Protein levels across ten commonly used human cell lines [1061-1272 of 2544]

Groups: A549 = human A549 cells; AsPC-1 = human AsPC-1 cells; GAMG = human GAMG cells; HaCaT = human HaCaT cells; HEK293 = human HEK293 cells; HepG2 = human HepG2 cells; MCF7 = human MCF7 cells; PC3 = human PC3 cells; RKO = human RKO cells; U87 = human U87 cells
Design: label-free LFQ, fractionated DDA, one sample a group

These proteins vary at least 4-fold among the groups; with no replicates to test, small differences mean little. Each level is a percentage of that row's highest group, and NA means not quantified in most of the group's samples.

gene name	protein name	A549	AsPC-1	GAMG	HaCaT	HEK293	HepG2	MCF7	PC3	RKO	U87
L3HYPDH	Trans-3-hydroxy-L-proline dehydratase	32	<1	13	8	18	10	6	100	NA	90
FAF1	FAS-associated factor 1	42	46	93	56	100	27	17	18	48	NA
ALDH16A1	Aldehyde dehydrogenase family 16 member A1	100	79	20	64	47	95	75	NA	39	20
PEA15	Astrocytic phosphoprotein PEA-15	10	38	100	92	10	26	48	74	75	93
NUMB	Protein numb homolog	61	54	18	31	23	29	56	53	18	100
CDK2	Cyclin-dependent kinase 2	41	100	53	58	72	25	44	34	66	34
HINT2	Adenosine 5'-monophosphoramidase HINT2	81	47	100	28	21	60	36	61	19	81
HLTF	Helicase-like transcription factor	69	65	100	1	68	18	84	93	NA	74
LRRC40	Leucine-rich repeat-containing protein 40	53	61	81	49	100	36	20	53	66	58
HIP1	Huntingtin-interacting protein 1	100	9	55	20	39	10	61	11	50	64
SNCG	Gamma-synuclein	10	98	NA	100	<1	<1	NA	NA	NA	NA
BIN1	Myc box-dependent-interacting protein 1	39	16	40	8	8	NA	NA	46	29	100
FECH	Ferrochelatase, mitochondrial	100	37	25	47	48	55	48	38	35	20
TELO2	Telomere length regulation protein TEL2 homolog	36	41	50	41	66	20	33	42	100	52
TACC1	Transforming acidic coiled-coil-containing protein 1	51	18	44	39	13	49	30	100	30	38
PANK4	4'-phosphopantetheine phosphatase	18	36	45	16	38	32	24	100	29	36
NUDT1	Oxidized purine nucleoside triphosphate hydrolase	44	37	100	48	33	12	64	20	46	51
ATP2B4	Plasma membrane calcium-transporting ATPase 4	14	35	100	43	22	31	8	32	12	67
PLXNA2	Plexin-A2	11	25	16	100	29	5	12	17	18	22
PREX1	Phosphatidylinositol 3,4,5-trisphosphate-dependent Rac exchanger 1 protein	2	NA	1	<1	<1	NA	100	<1	NA	41
PTK2	Focal adhesion kinase 1	94	32	41	42	25	34	71	99	100	64
TK1	Thymidine kinase, cytosolic	38	93	36	52	27	1	46	100	25	26
GCSH	Glycine cleavage system H protein, mitochondrial	5	11	16	47	52	24	100	26	14	36
NRBP1	Nuclear receptor-binding protein	33	43	100	46	24	32	74	73	78	69
TOM1L2	TOM1-like protein 2	20	7	22	100	9	<1	22	23	4	29
KIF23	Kinesin-like protein KIF23	43	46	100	68	41	<1	37	28	45	54
DDX31	ATP-dependent DNA helicase DDX31	32	36	27	48	40	29	44	8	100	16
GGT1/GGT3P/GGT2P	Glutathione hydrolase 1 proenzyme	94	NA	<1	7	<1	100	NA	NA	NA	1
FTO	Alpha-ketoglutarate-dependent dioxygenase FTO	72	71	44	52	65	100	33	40	18	98
KIAA1217	Sickle tail protein homolog	14	25	29	49	NA	22	24	39	2	100
TLE3	Transducin-like enhancer protein 3	18	36	5	25	100	19	24	15	18	14
RPLP1	Large ribosomal subunit protein P1	1	1	67	5	4	1	1	86	100	83
EHHADH	Peroxisomal bifunctional enzyme	25	22	NA	17	13	100	12	20	6	<1
NTMT1	N-terminal Xaa-Pro-Lys N-methyltransferase 1	35	24	41	37	26	33	79	29	100	49
FOSL1	Fos-related antigen 1	<1	5	15	32	NA	<1	NA	81	100	57
PDP1	[Pyruvate dehydrogenase [acetyl-transferring]]-phosphatase 1, mitochondrial	14	74	42	41	14	14	14	55	42	100
YAP1	Transcriptional coactivator YAP1	35	100	33	57	14	53	32	50	17	18
STK3	Serine/threonine-protein kinase 3	31	100	23	37	22	20	22	15	50	19
USP32	Ubiquitin carboxyl-terminal hydrolase 32	9	6	12	5	5	5	100	10	12	10
FKBP2	Peptidyl-prolyl cis-trans isomerase FKBP2	87	56	38	53	14	61	100	86	28	47
UBA3	NEDD8-activating enzyme E1 catalytic subunit	63	91	100	58	80	68	22	55	66	83
EPCAM	Epithelial cell adhesion molecule	NA	65	NA	96	NA	57	100	4	<1	NA
CUX1	Homeobox protein cut-like 1	63	44	45	41	63	8	100	63	56	75
CHD1L	Chromodomain-helicase-DNA-binding protein 1-like	46	26	31	42	100	44	40	20	39	25
WDR44	WD repeat-containing protein 44	56	48	67	56	42	18	47	100	42	68
PRKCD	Protein kinase C delta type	13	29	21	9	50	35	100	37	40	20
RNF114	E3 ubiquitin-protein ligase RNF114	22	67	93	36	49	63	100	71	64	49
HSPA14	Heat shock 70 kDa protein 14	59	25	44	51	52	34	52	33	100	46
SLC25A4	ADP/ATP translocase 1	26	81	30	25	44	100	37	36	44	21
CPT2	Carnitine O-palmitoyltransferase 2, mitochondrial	40	24	34	100	65	91	58	53	50	41
MPP7	MAGUK p55 subfamily member 7	NA	3	<1	100	11	35	35	2	NA	<1
ABCB1	ATP-dependent translocase ABCB1	NA	NA	NA	NA	24	100	NA	NA	NA	NA
FAM222B	Protein FAM222B	NA	NA	47	NA	24	NA	38	NA	100	NA
TBCE	Tubulin-specific chaperone E	100	24	44	67	79	49	42	38	21	56
DNAJA4	DnaJ homolog subfamily A member 4	4	31	NA	37	NA	NA	48	NA	100	NA
ITPR1	Inositol 1,4,5-trisphosphate receptor	3	<1	1	<1	1	29	3	63	4	100
DSC3	Desmocollin-3	NA	17	NA	100	2	7	8	6	NA	NA
NPEPL1	Probable aminopeptidase NPEPL1	26	7	NA	22	6	NA	100	41	11	12
RRAD	GTP-binding protein RAD	NA	NA	3	NA	NA	NA	NA	NA	NA	100
OAS2	2'-5'-oligoadenylate synthase 2	NA	100	NA	6	NA	NA	<1	18	NA	NA
LIMS1	LIM and senescent cell antigen-like-containing domain protein 1	62	25	56	36	24	31	23	43	24	100
OS9	Protein OS-9	35	57	34	27	25	69	100	59	35	36
DHRS7	Dehydrogenase/reductase SDR family member 7	53	32	18	31	24	20	47	100	31	44
MCU	Calcium uniporter protein, mitochondrial	100	53	28	49	20	56	36	32	31	40
ITGA1	Integrin alpha-1	1	8	2	<1	3	100	2	16	NA	NA
DOP1B	Protein DOP1B	10	10	33	17	6	2	100	27	14	23
IQGAP3	Ras GTPase-activating-like protein IQGAP3	62	45	100	64	35	1	51	64	27	49
RAPH1	Ras association (RalGDS/AF-6) and pleckstrin homology domains 1	13	<1	29	3	7	8	5	12	<1	100
PUS1	tRNA pseudouridine synthase	38	49	20	43	61	100	58	24	41	31
XYLB	Xylulose kinase	8	<1	12	3	23	100	9	23	29	20
APOL2	Apolipoprotein L2	27	41	100	30	8	32	16	14	16	20
REXO2	Oligoribonuclease, mitochondrial	64	67	96	47	50	58	19	86	100	56
NPC1	NPC intracellular cholesterol transporter 1	17	11	30	18	4	51	12	39	3	100
PROCR	Endothelial protein C receptor	42	50	33	18	19	<1	6	20	100	45
AXL	Tyrosine-protein kinase receptor UFO	15	14	100	12	NA	4	NA	14	37	34
CIRBP	Cold-inducible RNA-binding protein	50	43	24	68	85	66	100	66	67	58
CD274	Programmed cell death 1 ligand 1	2	2	NA	1	NA	NA	NA	2	100	<1
QKI	KH domain-containing RNA-binding protein QKI	63	22	56	48	100	64	29	60	NA	67
PPP4R1	Serine/threonine-protein phosphatase 4 regulatory subunit 1	40	100	64	31	19	43	33	84	51	54
KRT2	Keratin, type II cytoskeletal 2 epidermal	28	39	16	100	23	31	13	45	18	56
PPP2R5E	Serine/threonine-protein phosphatase 2A 56 kDa regulatory subunit epsilon isoform	40	40	40	34	26	21	52	100	46	59
TIMM9	Mitochondrial import inner membrane translocase subunit Tim9	50	48	15	48	34	75	86	100	26	70
SNX27	Sorting nexin-27	51	44	50	47	100	24	90	55	32	49
GSDME	Gasdermin-E	67	50	74	29	1	33	NA	42	NA	100
CASK	Peripheral plasma membrane protein CASK	48	28	40	100	53	73	46	21	4	3
CNTRL	Centriolin	4	42	NA	72	100	9	13	NA	68	12
FN3K	Fructosamine-3-kinase	11	3	NA	NA	NA	100	NA	21	11	NA
GSTZ1	Maleylacetoacetate isomerase	21	9	20	21	12	23	100	14	5	48
CRTAP	Cartilage-associated protein	48	54	100	44	49	53	21	92	43	73
INPP4B	Inositol polyphosphate 4-phosphatase type II	53	100	NA	82	NA	NA	98	2	NA	<1
CAPS	Calcyphosin	<1	NA	<1	NA	NA	<1	NA	100	NA	12
CDS2	Phosphatidate cytidylyltransferase 2	41	19	36	44	10	100	12	42	22	16
RABL6	Rab-like protein 6	40	10	41	78	100	47	61	20	95	46
TAP1	Antigen peptide transporter 1	27	100	59	67	4	45	21	33	26	19
TAPBP	Tapasin	15	100	63	53	3	28	20	41	25	21
QSOX2	Sulfhydryl oxidase 2	36	46	67	29	26	100	46	1	89	96
TRAM1	Translocating chain-associated membrane protein 1	100	40	29	41	18	50	18	99	39	47
CES2	Cocaine esterase	NA	8	NA	28	<1	100	<1	NA	3	3
AIFM2	Ferroptosis suppressor protein 1	44	38	25	14	3	100	19	9	55	13
GALNT7	N-acetylgalactosaminyltransferase 7	58	100	81	49	25	NA	49	18	7	65
ANKRD2	Ankyrin repeat domain-containing protein 2	9	100	NA	8	NA	NA	NA	NA	NA	NA
GNS	N-acetylglucosamine-6-sulfatase	76	20	55	24	31	85	63	67	40	100
SKIV2L	Superkiller complex protein 2	65	39	100	65	77	60	57	88	10	2
TNC	Tenascin	NA	NA	NA	13	33	NA	NA	2	NA	100
ATAD1	Outer mitochondrial transmembrane helix translocase	59	100	49	67	71	94	47	35	55	25
D7PBN3	Epithelial splicing regulatory protein 1	8	91	7	94	11	5	100	18	8	10
OCLN	Occludin	26	97	21	35	15	41	100	11	9	NA
DHTKD1	2-oxoadipate dehydrogenase complex component E1	19	22	19	22	10	16	100	13	7	8
MAOB	Amine oxidase [flavin-containing] B	NA	NA	NA	NA	1	100	NA	NA	NA	NA
ACSS2	Acetyl-coenzyme A synthetase, cytoplasmic	27	38	46	34	15	100	25	68	22	55
NDUFB9	NADH dehydrogenase [ubiquinone] 1 beta subcomplex subunit 9	68	44	28	24	69	100	56	35	33	63
MRI1	Methylthioribose-1-phosphate isomerase	48	62	69	83	100	47	98	88	70	24
LIMCH1	LIM and calponin homology domains-containing protein 1	100	82	NA	4	<1	NA	13	NA	9	NA
WRNIP1	ATPase WRNIP1	23	66	51	47	43	100	51	36	50	30
B3KXN9	2-aminoethanethiol dioxygenase	15	12	13	21	28	18	13	100	17	24
TAOK3	Serine/threonine-protein kinase TAO3	37	100	30	49	16	19	25	30	18	49
HELLS	Lymphoid-specific helicase	46	100	32	86	72	6	40	21	75	19
WNK1	Serine/threonine-protein kinase WNK1	100	24	79	49	83	34	60	36	38	87
SIPA1L2	Signal-induced proliferation-associated 1-like protein 2	19	15	87	27	8	11	35	29	78	100
C9orf78	Splicing factor C9orf78	32	54	36	47	32	24	48	26	100	29
KIFC3	Kinesin-like protein KIFC3	100	50	6	10	1	25	1	NA	3	NA
GBA1	Lysosomal acid glucosylceramidase	55	58	67	33	27	18	54	49	33	100
FAH	Fumarylacetoacetase	56	26	39	40	22	100	50	44	33	96
TRMT1	tRNA (guanine(26)-N(2))-dimethyltransferase	10	67	36	54	100	76	47	94	78	62
POLA1	DNA polymerase alpha catalytic subunit	49	32	55	59	100	4	45	46	38	27
NOL3	Nucleolar protein 3	52	36	11	28	1	5	78	100	13	70
TOMM5	Mitochondrial import receptor subunit TOM5 homolog	34	60	46	25	18	100	14	33	43	61
SMURF2	E3 ubiquitin-protein ligase SMURF2	7	4	10	6	3	NA	4	15	100	13
THEM6	Protein THEM6	26	17	18	48	6	33	100	66	26	18
POTEE	POTE ankyrin domain family member E	64	47	100	35	12	41	23	58	38	69
LRATD2	Protein LRATD2	3	24	15	20	80	<1	100	41	2	NA
MVD	Diphosphomevalonate decarboxylase	31	77	48	34	16	100	45	30	17	47
MYO1D	Unconventional myosin-Id	<1	100	NA	51	79	96	87	62	NA	35
EARS2	Nondiscriminating glutamyl-tRNA synthetase EARS2, mitochondrial	54	25	21	29	27	100	57	14	41	38
NIT1	Deaminated glutathione amidase	100	49	55	66	39	69	23	31	62	63
HMGN5	High mobility group nucleosome-binding domain-containing protein 5	7	15	<1	18	100	1	6	39	84	13
ITPK1	Inositol-tetrakisphosphate 1-kinase	22	100	1	45	22	3	48	26	28	13
GBP1	Guanylate-binding protein 1	1	16	100	13	NA	<1	8	2	NA	22
MMP14	Matrix metalloproteinase-14	NA	14	2	20	NA	<1	NA	4	<1	100
MIX23	Protein MIX23	38	24	28	47	48	100	49	52	28	46
HPD	4-hydroxyphenylpyruvate dioxygenase	1	NA	NA	NA	NA	100	NA	NA	NA	NA
MAN2A1	Alpha-mannosidase 2	36	29	26	47	17	100	49	35	30	56
DDX20	Probable ATP-dependent RNA helicase DDX20	54	57	67	57	91	39	96	50	100	25
CENPF	Centromere protein F	52	35	62	91	100	1	28	53	79	63
NEK9	Serine/threonine-protein kinase Nek9	93	34	56	73	89	50	9	57	34	100
CCDC50	Coiled-coil domain-containing protein 50	27	31	79	100	49	50	17	73	45	77
TCEAL4	Transcription elongation factor A protein-like 4	34	29	34	37	32	15	100	19	23	29
L2HGDH	L-2-hydroxyglutarate dehydrogenase, mitochondrial	32	62	27	43	30	21	100	83	34	18
PCCA	Propionyl-CoA carboxylase alpha chain, mitochondrial	37	15	2	21	20	100	28	26	NA	18
NMI	N-myc-interactor	34	100	35	25	NA	6	16	20	15	28
SCCPDH	Saccharopine dehydrogenase-like oxidoreductase	50	6	26	26	25	69	2	100	30	55
ACOT13	Acyl-coenzyme A thioesterase 13	100	25	50	25	44	82	37	38	32	51
HYPK	Huntingtin-interacting protein K	40	78	20	38	69	25	64	53	100	48
PTPN12	Tyrosine-protein phosphatase non-receptor type 12	93	77	96	58	25	49	57	100	5	91
PPCS	Phosphopantothenate--cysteine ligase	47	86	55	54	34	53	54	100	34	13
APPL1	DCC-interacting protein 13-alpha	43	69	100	3	61	49	27	46	37	60
UBE2T	Ubiquitin-conjugating enzyme E2 T	45	98	66	95	100	2	57	53	75	26
LAMTOR5	Ragulator complex protein LAMTOR5	40	56	48	28	43	25	100	33	45	42
L1RE1	LINE-1 retrotransposable element ORF1 protein	7	11	NA	4	6	1	100	18	NA	NA
LARP4B	La-related protein 4B	55	67	18	61	56	33	82	40	100	77
ERGIC2	Endoplasmic reticulum-Golgi intermediate compartment protein 2	18	8	35	30	8	19	25	100	22	41
PKM2	Pyruvate kinase	21	25	45	82	11	NA	23	59	65	100
EPS8L1	Epidermal growth factor receptor kinase substrate 8-like protein 1	NA	100	NA	32	NA	NA	79	<1	NA	NA
POLRMT	DNA-directed RNA polymerase, mitochondrial	65	29	11	34	51	100	51	45	31	44
MXRA7	Matrix-remodeling-associated protein 7	18	4	70	27	52	42	<1	71	12	100
NDUFS8	NADH dehydrogenase [ubiquinone] iron-sulfur protein 8, mitochondrial	44	35	12	38	52	100	54	26	10	38
PLA2G4A	Cytosolic phospholipase A2	100	1	NA	4	13	NA	NA	9	11	11
DERL1	Derlin-1	48	41	41	49	18	35	92	100	50	51
PHF6	PHD finger protein 6	45	27	48	43	100	21	39	47	44	24
ANO1	Anoctamin-1	NA	23	NA	100	NA	NA	NA	19	NA	NA
MUC5B	Mucin-5B	100	4	NA	3	NA	NA	4	10	NA	3
HSBP1	Heat shock factor-binding protein 1	24	19	51	15	15	17	32	56	91	100
FBXO22	F-box only protein 22	45	21	46	32	63	100	64	9	32	37
ARPC1B	Actin-related protein 2/3 complex subunit 1B	100	78	41	51	16	52	60	60	48	60
SPCS1	Signal peptidase complex subunit 1	74	56	19	69	31	86	100	22	18	26
BCL2L13	Bcl-2-like protein 13	36	35	44	100	36	23	40	41	43	47
SKIC3	Superkiller complex protein 3	74	43	100	70	78	56	54	86	15	NA
MYO5C	Unconventional myosin-Vc	57	29	NA	NA	7	20	100	17	43	NA
CAPN2	Calpain-2 catalytic subunit	95	25	17	42	6	NA	2	78	29	100
KLC4	Kinesin light chain 4	34	21	34	31	49	100	41	21	20	18
GYS1	Glycogen [starch] synthase, muscle	31	100	59	66	52	20	47	81	95	59
STAT2	Signal transducer and activator of transcription 2	56	100	67	63	26	18	51	65	35	76
SLC2A3/SLC2A14	Solute carrier family 2, facilitated glucose transporter member 3	6	7	<1	NA	NA	100	NA	NA	NA	20
ERBIN	Erbin	55	47	100	55	20	16	37	8	51	16
PRCP	Lysosomal Pro-X carboxypeptidase	27	21	31	15	16	100	21	21	18	23
CCDC88C	Protein Daple	NA	100	NA	2	4	3	54	<1	16	NA
ATG9A	Autophagy-related protein 9A	21	13	33	20	26	100	23	40	13	21
SCARB2	Lysosome membrane protein 2	36	100	44	13	28	69	31	43	30	99
CD68	Macrosialin	4	3	12	2	NA	2	<1	12	100	51
IRS1	Insulin receptor substrate 1	38	<1	10	30	<1	19	100	9	NA	28
NDC80	Kinetochore protein NDC80 homolog	17	58	100	63	38	1	22	39	26	43
CDK6	Cyclin-dependent kinase 6	40	58	80	56	54	100	1	36	35	<1
TFB1M	Dimethyladenosine transferase 1, mitochondrial	15	25	14	39	27	100	15	29	20	37
TFIP11	Tuftelin-interacting protein 11	36	65	54	56	69	68	39	52	100	13
SOWAHC	Ankyrin repeat domain-containing protein SOWAHC	16	95	30	78	49	86	14	47	100	23
HPDL	4-hydroxyphenylpyruvate dioxygenase-like protein	2	73	NA	54	NA	NA	75	NA	100	NA
CNTN1	Contactin-1	100	NA	NA	14	NA	4	NA	NA	NA	NA
RAB13	Ras-related protein Rab-13	100	68	29	52	50	24	94	65	88	92
PDF	Peptide deformylase, mitochondrial	17	18	6	22	9	100	28	7	9	43
SUMF2	Inactive C-alpha-formylglycine-generating enzyme 2	100	62	60	96	48	73	60	14	35	50
HEL-213	Epididymis luminal protein 213	100	NA	NA	NA	16	NA	2	NA	NA	NA
RTCA	RNA 3'-terminal phosphate cyclase	40	46	100	39	65	62	18	52	53	54
B4DUT2	Protein KRI1 homolog	43	38	25	25	89	45	47	100	52	32
BAIAP2L1	BAR/IMD domain-containing adapter protein 2-like 1	90	49	43	71	33	13	100	47	26	36
VAV2	Guanine nucleotide exchange factor VAV2	19	11	36	100	17	52	58	15	50	27
CDA	Cytidine deaminase	22	100	12	65	NA	4	NA	80	NA	NA
UCK2	Uridine-cytidine kinase 2	48	70	37	62	55	24	41	38	100	44
UNC13D	Protein unc-13 homolog D	6	100	12	20	NA	4	70	<1	NA	NA
ADD3	Gamma-adducin	32	35	71	23	91	100	18	30	6	99
FRYL	Protein furry homolog-like	29	29	100	42	25	14	35	41	NA	74
FMO5	Flavin-containing monooxygenase 5	<1	NA	NA	NA	<1	100	NA	NA	NA	NA
TTN	Titin	25	26	43	45	49	25	29	100	55	30